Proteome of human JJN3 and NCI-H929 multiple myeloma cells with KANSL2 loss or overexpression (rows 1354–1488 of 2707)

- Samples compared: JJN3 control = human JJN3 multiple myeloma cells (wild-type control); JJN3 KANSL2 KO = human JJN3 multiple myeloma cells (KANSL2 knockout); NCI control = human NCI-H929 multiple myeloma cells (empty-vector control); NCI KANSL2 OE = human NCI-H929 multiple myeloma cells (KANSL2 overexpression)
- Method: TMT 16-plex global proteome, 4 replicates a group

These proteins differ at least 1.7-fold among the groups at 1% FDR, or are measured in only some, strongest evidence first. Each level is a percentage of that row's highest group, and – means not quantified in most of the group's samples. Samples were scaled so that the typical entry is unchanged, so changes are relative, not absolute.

- MLLT6 – Protein AF-17 [P55198] | JJN3 control = 100, JJN3 KANSL2 KO = 97, NCI control = 50, NCI KANSL2 OE = 50
- FOXK1 – Forkhead box protein K1 [P85037] | JJN3 control = 99, JJN3 KANSL2 KO = 100, NCI control = 50, NCI KANSL2 OE = 47
- ARB2A – Cotranscriptional regulator ARB2A [Q8WUF8] | JJN3 control = 58, JJN3 KANSL2 KO = 46, NCI control = 98, NCI KANSL2 OE = 100
- TYMS – Thymidylate synthase [P04818] | JJN3 control = 100, JJN3 KANSL2 KO = 97, NCI control = 42, NCI KANSL2 OE = 47
- ANO6 – Anoctamin-6 [Q4KMQ2] | JJN3 control = 52, JJN3 KANSL2 KO = 46, NCI control = 100, NCI KANSL2 OE = 90
- SULT1E1 – Sulfotransferase 1E1 [P49888] | JJN3 control = 100, JJN3 KANSL2 KO = 31, NCI control = 56, NCI KANSL2 OE = 53
- XK – Endoplasmic reticulum membrane adapter protein XK [P51811] | JJN3 control = 49, JJN3 KANSL2 KO = 44, NCI control = 100, NCI KANSL2 OE = 88
- ATP1B3 – Sodium/potassium-transporting ATPase subunit beta-3 [P54709] | JJN3 control = 89, JJN3 KANSL2 KO = 100, NCI control = 48, NCI KANSL2 OE = 49
- ODR4 – Protein odr-4 homolog [Q5SWX8] | JJN3 control = 52, JJN3 KANSL2 KO = 49, NCI control = 97, NCI KANSL2 OE = 100
- ELMO1 – Engulfment and cell motility protein 1 [Q92556] | JJN3 control = 99, JJN3 KANSL2 KO = 100, NCI control = 50, NCI KANSL2 OE = 50
- GBA1 – Lysosomal acid glucosylceramidase [P04062] | JJN3 control = 47, JJN3 KANSL2 KO = 49, NCI control = 100, NCI KANSL2 OE = 90
- ZNF800 – Zinc finger protein 800 [Q2TB10] | JJN3 control = 45, JJN3 KANSL2 KO = 49, NCI control = 100, NCI KANSL2 OE = 91
- LZTR1 – Leucine-zipper-like transcriptional regulator 1 [Q8N653] | JJN3 control = 48, JJN3 KANSL2 KO = 50, NCI control = 89, NCI KANSL2 OE = 100
- OS9 – Protein OS-9 [Q13438] | JJN3 control = 53, JJN3 KANSL2 KO = 48, NCI control = 100, NCI KANSL2 OE = 93
- PSMG1 – Proteasome assembly chaperone 1 [O95456] | JJN3 control = 95, JJN3 KANSL2 KO = 100, NCI control = 44, NCI KANSL2 OE = 45
- HOOK2 – Protein Hook homolog 2 [Q96ED9] | JJN3 control = 55, JJN3 KANSL2 KO = 47, NCI control = 93, NCI KANSL2 OE = 100
- RFX2 – DNA-binding protein RFX2 [P48378] | JJN3 control = 40, JJN3 KANSL2 KO = 44, NCI control = 100, NCI KANSL2 OE = 96
- FTH1 – Ferritin heavy chain [P02794] | JJN3 control = 43, JJN3 KANSL2 KO = 53, NCI control = 100, NCI KANSL2 OE = 87
- KCNH3 – Voltage-gated inwardly rectifying potassium channel KCNH3 [Q9ULD8] | JJN3 control = 82, JJN3 KANSL2 KO = 100, NCI control = 34, NCI KANSL2 OE = 71
- KIAA1191 – Putative monooxygenase p33MONOX [Q96A73] | JJN3 control = 48, JJN3 KANSL2 KO = 48, NCI control = 100, NCI KANSL2 OE = 91
- RASAL3 – RAS protein activator like-3 [Q86YV0] | JJN3 control = 95, JJN3 KANSL2 KO = 100, NCI control = 50, NCI KANSL2 OE = 48
- TIGAR – Fructose-2,6-bisphosphatase TIGAR [Q9NQ88] | JJN3 control = 50, JJN3 KANSL2 KO = 47, NCI control = 100, NCI KANSL2 OE = 94
- CORO1C – Coronin-1C [Q9ULV4] | JJN3 control = 87, JJN3 KANSL2 KO = 100, NCI control = 50, NCI KANSL2 OE = 47
- CMTM6 – CKLF-like MARVEL transmembrane domain-containing protein 6 [Q9NX76] | JJN3 control = 78, JJN3 KANSL2 KO = 100, NCI control = 39, NCI KANSL2 OE = 34
- ZFAND6 – AN1-type zinc finger protein 6 [Q6FIF0] | JJN3 control = 54, JJN3 KANSL2 KO = 41, NCI control = 94, NCI KANSL2 OE = 100
- LRRC75A – Leucine-rich repeat-containing protein 75A [Q8NAA5] | JJN3 control = 46, JJN3 KANSL2 KO = 41, NCI control = 100, NCI KANSL2 OE = 73
- GBA2 – Non-lysosomal glucosylceramidase [Q9HCG7] | JJN3 control = 47, JJN3 KANSL2 KO = 52, NCI control = 88, NCI KANSL2 OE = 100
- WARS2 – Tryptophan--tRNA ligase, mitochondrial [Q9UGM6] | JJN3 control = 97, JJN3 KANSL2 KO = 100, NCI control = 50, NCI KANSL2 OE = 48
- FHIP1B – FHF complex subunit HOOK-interacting protein 1B [Q8N612] | JJN3 control = 53, JJN3 KANSL2 KO = 49, NCI control = 97, NCI KANSL2 OE = 100
- TXNDC17 – Thioredoxin domain-containing protein 17 [Q9BRA2] | JJN3 control = 93, JJN3 KANSL2 KO = 100, NCI control = 50, NCI KANSL2 OE = 35
- GPR157 – G-protein coupled receptor 157 [Q5UAW9] | JJN3 control = 36, JJN3 KANSL2 KO = 51, NCI control = 100, NCI KANSL2 OE = 78
- PPFIBP1 – Liprin-beta-1 [Q86W92] | JJN3 control = 100, JJN3 KANSL2 KO = 85, NCI control = 50, NCI KANSL2 OE = 45
- DUSP12 – Dual specificity protein phosphatase 12 [Q9UNI6] | JJN3 control = 53, JJN3 KANSL2 KO = 49, NCI control = 100, NCI KANSL2 OE = 95
- ELMOD2 – ELMO domain-containing protein 2 [Q8IZ81] | JJN3 control = 53, JJN3 KANSL2 KO = 47, NCI control = 100, NCI KANSL2 OE = 99
- GXYLT1 – Glucoside xylosyltransferase 1 [Q4G148] | JJN3 control = 45, JJN3 KANSL2 KO = 45, NCI control = 100, NCI KANSL2 OE = 100
- ZNF764/ZNF747 – Zinc finger protein 764 [Q96H86] | JJN3 control = 100, JJN3 KANSL2 KO = 100, NCI control = 39, NCI KANSL2 OE = 43
- CEBPB – CCAAT/enhancer-binding protein beta [P17676] | JJN3 control = 44, JJN3 KANSL2 KO = 46, NCI control = 96, NCI KANSL2 OE = 100
- CLNS1A – Methylosome subunit pICln [P54105] | JJN3 control = 100, JJN3 KANSL2 KO = 97, NCI control = 49, NCI KANSL2 OE = 51
- PIP4K2C – Phosphatidylinositol 5-phosphate 4-kinase type-2 gamma [Q8TBX8] | JJN3 control = 65, JJN3 KANSL2 KO = 46, NCI control = 93, NCI KANSL2 OE = 100
- C2CD2L – Phospholipid transfer protein C2CD2L [O14523] | JJN3 control = 50, JJN3 KANSL2 KO = 49, NCI control = 97, NCI KANSL2 OE = 100
- AKR1C8 – Aldo-keto reductase family 1 member C8 [Q5T2L2] | JJN3 control = 100, JJN3 KANSL2 KO = 35, NCI control = 81, NCI KANSL2 OE = 82
- TNFRSF10B – Tumor necrosis factor receptor superfamily member 10B [O14763] | JJN3 control = 43, JJN3 KANSL2 KO = 47, NCI control = 100, NCI KANSL2 OE = 93
- CHP1 – Calcineurin B homologous protein 1 [Q99653] | JJN3 control = 94, JJN3 KANSL2 KO = 100, NCI control = 38, NCI KANSL2 OE = 40
- MYH9 – Myosin-9 [P35579] | JJN3 control = 92, JJN3 KANSL2 KO = 100, NCI control = 52, NCI KANSL2 OE = 48
- ZNF529/WDR75 – Zinc finger protein 529 [Q6P280] | JJN3 control = 96, JJN3 KANSL2 KO = 100, NCI control = 44, NCI KANSL2 OE = 42
- CZIB – CXXC motif containing zinc binding protein [Q9NWV4] | JJN3 control = 100, JJN3 KANSL2 KO = 95, NCI control = 49, NCI KANSL2 OE = 46
- AVL9 – Late secretory pathway protein AVL9 homolog [Q8NBF6] | JJN3 control = 50, JJN3 KANSL2 KO = 52, NCI control = 100, NCI KANSL2 OE = 98
- MZB1 – Marginal zone B- and B1-cell-specific protein [Q8WU39] | JJN3 control = 41, JJN3 KANSL2 KO = 47, NCI control = 100, NCI KANSL2 OE = 96
- DUSP28 – Dual specificity phosphatase 28 [Q4G0W2] | JJN3 control = 40, JJN3 KANSL2 KO = 42, NCI control = 100, NCI KANSL2 OE = 99
- GNA11 – Guanine nucleotide-binding protein subunit alpha-11 [P29992] | JJN3 control = 49, JJN3 KANSL2 KO = 42, NCI control = 94, NCI KANSL2 OE = 100
- FBXL18 – F-box/LRR-repeat protein 18 [Q96ME1] | JJN3 control = 100, JJN3 KANSL2 KO = 78, NCI control = 49, NCI KANSL2 OE = 47
- HOMER2 – Homer protein homolog 2 [Q9NSB8] | JJN3 control = 41, JJN3 KANSL2 KO = 44, NCI control = 100, NCI KANSL2 OE = 93
- CDK17 – Cyclin-dependent kinase 17 [Q00537] | JJN3 control = 48, JJN3 KANSL2 KO = 47, NCI control = 98, NCI KANSL2 OE = 100
- HIVEP1 – Zinc finger protein 40 [P15822] | JJN3 control = 90, JJN3 KANSL2 KO = 100, NCI control = 51, NCI KANSL2 OE = 48
- ZHX1-C8orf76/C8orf76 – Zinc fingers and homeoboxes protein 1, isoform 2 [Q96EF9] | JJN3 control = 100, JJN3 KANSL2 KO = 87, NCI control = 40, NCI KANSL2 OE = 40
- MINPP1 – Multiple inositol polyphosphate phosphatase 1 [Q9UNW1] | JJN3 control = 50, JJN3 KANSL2 KO = 50, NCI control = 89, NCI KANSL2 OE = 100
- BMP6 – Bone morphogenetic protein 6 [P22004] | JJN3 control = 95, JJN3 KANSL2 KO = 100, NCI control = 44, NCI KANSL2 OE = 44
- FAM118A – Protein FAM118A [Q9NWS6] | JJN3 control = 49, JJN3 KANSL2 KO = 53, NCI control = 100, NCI KANSL2 OE = 93
- NEDD4 – E3 ubiquitin-protein ligase NEDD4 [P46934] | JJN3 control = 64, JJN3 KANSL2 KO = 49, NCI control = 100, NCI KANSL2 OE = 98
- OBSCN – Obscurin [Q5VST9] | JJN3 control = 43, JJN3 KANSL2 KO = 48, NCI control = 100, NCI KANSL2 OE = 87
- DAAM1 – Disheveled-associated activator of morphogenesis 1 [Q9Y4D1] | JJN3 control = 85, JJN3 KANSL2 KO = 100, NCI control = 50, NCI KANSL2 OE = 49
- ENPP4 – Bis(5'-adenosyl)-triphosphatase ENPP4 [Q9Y6X5] | JJN3 control = 47, JJN3 KANSL2 KO = 36, NCI control = 100, NCI KANSL2 OE = 86
- FITM2 – Acyl-coenzyme A diphosphatase FITM2 [Q8N6M3] | JJN3 control = 47, JJN3 KANSL2 KO = 46, NCI control = 89, NCI KANSL2 OE = 100
- SP4 – Transcription factor Sp4 [Q02446] | JJN3 control = 100, JJN3 KANSL2 KO = 90, NCI control = 54, NCI KANSL2 OE = 48
- TBCEL – Tubulin-specific chaperone cofactor E-like protein [Q5QJ74] | JJN3 control = 55, JJN3 KANSL2 KO = 45, NCI control = 91, NCI KANSL2 OE = 100
- RBMXL1 – RNA binding motif protein, X-linked-like-1 [Q96E39] | JJN3 control = 88, JJN3 KANSL2 KO = 100, NCI control = 46, NCI KANSL2 OE = 40
- TRAF6 – TNF receptor-associated factor 6 [Q9Y4K3] | JJN3 control = 49, JJN3 KANSL2 KO = 49, NCI control = 100, NCI KANSL2 OE = 91
- NUB1 – NEDD8 ultimate buster 1 [Q9Y5A7] | JJN3 control = 65, JJN3 KANSL2 KO = 46, NCI control = 95, NCI KANSL2 OE = 100
- ETHE1 – Persulfide dioxygenase ETHE1, mitochondrial [O95571] | JJN3 control = 64, JJN3 KANSL2 KO = 47, NCI control = 98, NCI KANSL2 OE = 100
- SLC12A6 – Solute carrier family 12 member 6 [Q9UHW9] | JJN3 control = 51, JJN3 KANSL2 KO = 44, NCI control = 100, NCI KANSL2 OE = 91
- TRIP13 – Pachytene checkpoint protein 2 homolog [Q15645] | JJN3 control = 100, JJN3 KANSL2 KO = 89, NCI control = 37, NCI KANSL2 OE = 44
- POLD3 – DNA polymerase delta subunit 3 [Q15054] | JJN3 control = 100, JJN3 KANSL2 KO = 77, NCI control = 43, NCI KANSL2 OE = 44
- ILVBL – 2-hydroxyacyl-CoA lyase 2 [A1L0T0] | JJN3 control = 56, JJN3 KANSL2 KO = 50, NCI control = 100, NCI KANSL2 OE = 97
- PSMF1 – Proteasome inhibitor PI31 subunit [Q92530] | JJN3 control = 89, JJN3 KANSL2 KO = 100, NCI control = 49, NCI KANSL2 OE = 49
- CUL4A – Cullin-4A [Q13619] | JJN3 control = 98, JJN3 KANSL2 KO = 100, NCI control = 52, NCI KANSL2 OE = 50
- F2R – Proteinase-activated receptor 1 [P25116] | JJN3 control = 40, JJN3 KANSL2 KO = 51, NCI control = 96, NCI KANSL2 OE = 100
- BLMH – Bleomycin hydrolase [Q13867] | JJN3 control = 100, JJN3 KANSL2 KO = 94, NCI control = 48, NCI KANSL2 OE = 47
- CBFA2T3 – Protein CBFA2T3 [O75081] | JJN3 control = 46, JJN3 KANSL2 KO = 56, NCI control = 92, NCI KANSL2 OE = 100
- FAM210B – Protein FAM210B, mitochondrial [Q96KR6] | JJN3 control = 40, JJN3 KANSL2 KO = 31, NCI control = 93, NCI KANSL2 OE = 100
- IL6R – Interleukin-6 receptor subunit alpha [P08887] | JJN3 control = 42, JJN3 KANSL2 KO = 42, NCI control = 100, NCI KANSL2 OE = 99
- DUS2 – tRNA-dihydrouridine(20) synthase [NAD(P)+]-like [Q9NX74] | JJN3 control = 100, JJN3 KANSL2 KO = 91, NCI control = 50, NCI KANSL2 OE = 51
- MCOLN1 – Mucolipin-1 [Q9GZU1] | JJN3 control = 51, JJN3 KANSL2 KO = 41, NCI control = 92, NCI KANSL2 OE = 100
- PLD3 – 5'-3' exonuclease PLD3 [Q8IV08] | JJN3 control = 74, JJN3 KANSL2 KO = 100, NCI control = 47, NCI KANSL2 OE = 46
- MOSPD1 – Motile sperm domain-containing protein 1 [Q9UJG1] | JJN3 control = 38, JJN3 KANSL2 KO = 38, NCI control = 95, NCI KANSL2 OE = 100
- ST3GAL6 – Type 2 lactosamine alpha-2,3-sialyltransferase [Q9Y274] | JJN3 control = 49, JJN3 KANSL2 KO = 51, NCI control = 98, NCI KANSL2 OE = 100
- APOBEC3G – DNA dC->dU-editing enzyme APOBEC-3G [Q9HC16] | JJN3 control = 78, JJN3 KANSL2 KO = 100, NCI control = 51, NCI KANSL2 OE = 45
- LRCH3 – DISP complex protein LRCH3 [Q96II8] | JJN3 control = 50, JJN3 KANSL2 KO = 48, NCI control = 100, NCI KANSL2 OE = 91
- INAFM2 – Putative transmembrane protein INAFM2 [P0DMQ5] | JJN3 control = 87, JJN3 KANSL2 KO = 100, NCI control = 41, NCI KANSL2 OE = 47
- ZFP37 – Zinc finger protein 37 homolog [Q9Y6Q3] | JJN3 control = 45, JJN3 KANSL2 KO = 43, NCI control = 100, NCI KANSL2 OE = 83
- ADA – Adenosine deaminase [P00813] | JJN3 control = 43, JJN3 KANSL2 KO = 55, NCI control = 100, NCI KANSL2 OE = 91
- MRTFB – Myocardin-related transcription factor B [Q9ULH7] | JJN3 control = 95, JJN3 KANSL2 KO = 100, NCI control = 50, NCI KANSL2 OE = 48
- TTC38 – Tetratricopeptide repeat protein 38 [Q5R3I4] | JJN3 control = 57, JJN3 KANSL2 KO = 48, NCI control = 87, NCI KANSL2 OE = 100
- CASP7 – Caspase-7 [P55210] | JJN3 control = 52, JJN3 KANSL2 KO = 46, NCI control = 100, NCI KANSL2 OE = 87
- SAT2 – Thialysine N-epsilon-acetyltransferase [Q96F10] | JJN3 control = 48, JJN3 KANSL2 KO = 46, NCI control = 100, NCI KANSL2 OE = 93
- TLN2 – Talin-2 [Q9Y4G6] | JJN3 control = 43, JJN3 KANSL2 KO = 36, NCI control = 100, NCI KANSL2 OE = 87
- AAK1 – AP2-associated protein kinase 1 [Q2M2I8] | JJN3 control = 50, JJN3 KANSL2 KO = 54, NCI control = 100, NCI KANSL2 OE = 93
- CRAT – Carnitine O-acetyltransferase [P43155] | JJN3 control = 44, JJN3 KANSL2 KO = 43, NCI control = 100, NCI KANSL2 OE = 89
- ABCC4 – ATP-binding cassette sub-family C member 4 [O15439] | JJN3 control = 98, JJN3 KANSL2 KO = 100, NCI control = 51, NCI KANSL2 OE = 51
- TRANK1 – TPR and ankyrin repeat-containing protein 1 [O15050] | JJN3 control = 100, JJN3 KANSL2 KO = 73, NCI control = 47, NCI KANSL2 OE = 40
- ENGASE – Cytosolic endo-beta-N-acetylglucosaminidase [Q8NFI3] | JJN3 control = 48, JJN3 KANSL2 KO = 45, NCI control = 97, NCI KANSL2 OE = 100
- GALM – Galactose mutarotase [Q96C23] | JJN3 control = 47, JJN3 KANSL2 KO = 49, NCI control = 100, NCI KANSL2 OE = 87
- DCP1A – mRNA-decapping enzyme 1A [Q9NPI6] | JJN3 control = 98, JJN3 KANSL2 KO = 100, NCI control = 48, NCI KANSL2 OE = 50
- RBM41 – RNA-binding protein 41 [Q96IZ5] | JJN3 control = 55, JJN3 KANSL2 KO = 45, NCI control = 93, NCI KANSL2 OE = 100
- LRCH4 – Leucine-rich repeat and calponin homology domain-containing protein 4 [O75427] | JJN3 control = 54, JJN3 KANSL2 KO = 49, NCI control = 100, NCI KANSL2 OE = 91
- FAM219A – Protein FAM219A [Q8IW50] | JJN3 control = 47, JJN3 KANSL2 KO = 52, NCI control = 94, NCI KANSL2 OE = 100
- ENTREP3 – Protein ENTREP3 [P81408] | JJN3 control = 46, JJN3 KANSL2 KO = 45, NCI control = 72, NCI KANSL2 OE = 100
- KIF3B – Kinesin-like protein KIF3B [O15066] | JJN3 control = 55, JJN3 KANSL2 KO = 50, NCI control = 97, NCI KANSL2 OE = 100
- ICA1 – Islet cell autoantigen 1 [Q05084] | JJN3 control = 100, JJN3 KANSL2 KO = 71, NCI control = 47, NCI KANSL2 OE = 49
- EMB – Embigin [Q6PCB8] | JJN3 control = 53, JJN3 KANSL2 KO = 49, NCI control = 100, NCI KANSL2 OE = 80
- GIT1 – ARF GTPase-activating protein GIT1 [Q9Y2X7] | JJN3 control = 100, JJN3 KANSL2 KO = 99, NCI control = 51, NCI KANSL2 OE = 51
- DRAP1 – Dr1-associated corepressor [Q14919] | JJN3 control = 88, JJN3 KANSL2 KO = 100, NCI control = 52, NCI KANSL2 OE = 46
- HIBCH – 3-hydroxyisobutyryl-CoA hydrolase, mitochondrial [Q6NVY1] | JJN3 control = 54, JJN3 KANSL2 KO = 50, NCI control = 100, NCI KANSL2 OE = 94
- ANKRD16 – Ankyrin repeat domain-containing protein 16 [Q6P6B7] | JJN3 control = 41, JJN3 KANSL2 KO = 47, NCI control = 95, NCI KANSL2 OE = 100
- CSTB – Cystatin-B [P04080] | JJN3 control = 81, JJN3 KANSL2 KO = 100, NCI control = 42, NCI KANSL2 OE = 43
- SERPINE2 – Glia-derived nexin [P07093] | JJN3 control = 100, JJN3 KANSL2 KO = 55, NCI control = 39, NCI KANSL2 OE = 36
- RDX – Radixin [P35241] | JJN3 control = 50, JJN3 KANSL2 KO = 50, NCI control = 100, NCI KANSL2 OE = 90
- STRBP – Spermatid perinuclear RNA-binding protein [Q96SI9] | JJN3 control = 49, JJN3 KANSL2 KO = 54, NCI control = 100, NCI KANSL2 OE = 100
- TATDN1 – Deoxyribonuclease TATDN1 [Q6P1N9] | JJN3 control = 100, JJN3 KANSL2 KO = 98, NCI control = 50, NCI KANSL2 OE = 52
- UBFD1 – Ubiquitin domain-containing protein UBFD1 [O14562] | JJN3 control = 88, JJN3 KANSL2 KO = 100, NCI control = 47, NCI KANSL2 OE = 44
- JAG2 – Protein jagged-2 [Q9Y219] | JJN3 control = 73, JJN3 KANSL2 KO = 100, NCI control = 41, NCI KANSL2 OE = 40
- NUF2 – Kinetochore protein Nuf2 [Q9BZD4] | JJN3 control = 51, JJN3 KANSL2 KO = 45, NCI control = 81, NCI KANSL2 OE = 100
- ATP1A1 – Sodium/potassium-transporting ATPase subunit alpha-1 [P05023] | JJN3 control = 93, JJN3 KANSL2 KO = 100, NCI control = 51, NCI KANSL2 OE = 52
- CRLF3 – Cytokine receptor-like factor 3 [Q8IUI8] | JJN3 control = 100, JJN3 KANSL2 KO = 95, NCI control = 46, NCI KANSL2 OE = 46
- STXBP2 – Syntaxin-binding protein 2 [Q15833] | JJN3 control = 55, JJN3 KANSL2 KO = 51, NCI control = 100, NCI KANSL2 OE = 99
- UBR7 – Putative E3 ubiquitin-protein ligase UBR7 [Q8N806] | JJN3 control = 92, JJN3 KANSL2 KO = 100, NCI control = 46, NCI KANSL2 OE = 48
- WASF2 – Actin-binding protein WASF2 [Q9Y6W5] | JJN3 control = 46, JJN3 KANSL2 KO = 51, NCI control = 100, NCI KANSL2 OE = 93
- EFCAB14 – EF-hand calcium-binding domain-containing protein 14 [O75071] | JJN3 control = 92, JJN3 KANSL2 KO = 100, NCI control = 51, NCI KANSL2 OE = 46
- MFGE8 – Lactadherin [Q08431] | JJN3 control = 48, JJN3 KANSL2 KO = 44, NCI control = 100, NCI KANSL2 OE = 82
- PNPLA2 – Patatin-like phospholipase domain-containing protein 2 [Q96AD5] | JJN3 control = 49, JJN3 KANSL2 KO = 52, NCI control = 98, NCI KANSL2 OE = 100
- HLA-C – HLA class I histocompatibility antigen, C alpha chain [P10321] | JJN3 control = 80, JJN3 KANSL2 KO = 100, NCI control = 48, NCI KANSL2 OE = 45
- CHCHD10 – Coiled-coil-helix-coiled-coil-helix domain-containing protein 10, mitochondrial [Q8WYQ3] | JJN3 control = 37, JJN3 KANSL2 KO = 37, NCI control = 100, NCI KANSL2 OE = 89
- HCFC2 – Host cell factor 2 [Q9Y5Z7] | JJN3 control = 55, JJN3 KANSL2 KO = 51, NCI control = 100, NCI KANSL2 OE = 100
- ERC1 – ELKS/Rab6-interacting/CAST family member 1 [Q8IUD2] | JJN3 control = 51, JJN3 KANSL2 KO = 59, NCI control = 100, NCI KANSL2 OE = 99
- LMNA – Prelamin-A/C [P02545] | JJN3 control = 48, JJN3 KANSL2 KO = 71, NCI control = 100, NCI KANSL2 OE = 98
- PRUNE1 – Exopolyphosphatase PRUNE1 [Q86TP1] | JJN3 control = 100, JJN3 KANSL2 KO = 85, NCI control = 54, NCI KANSL2 OE = 50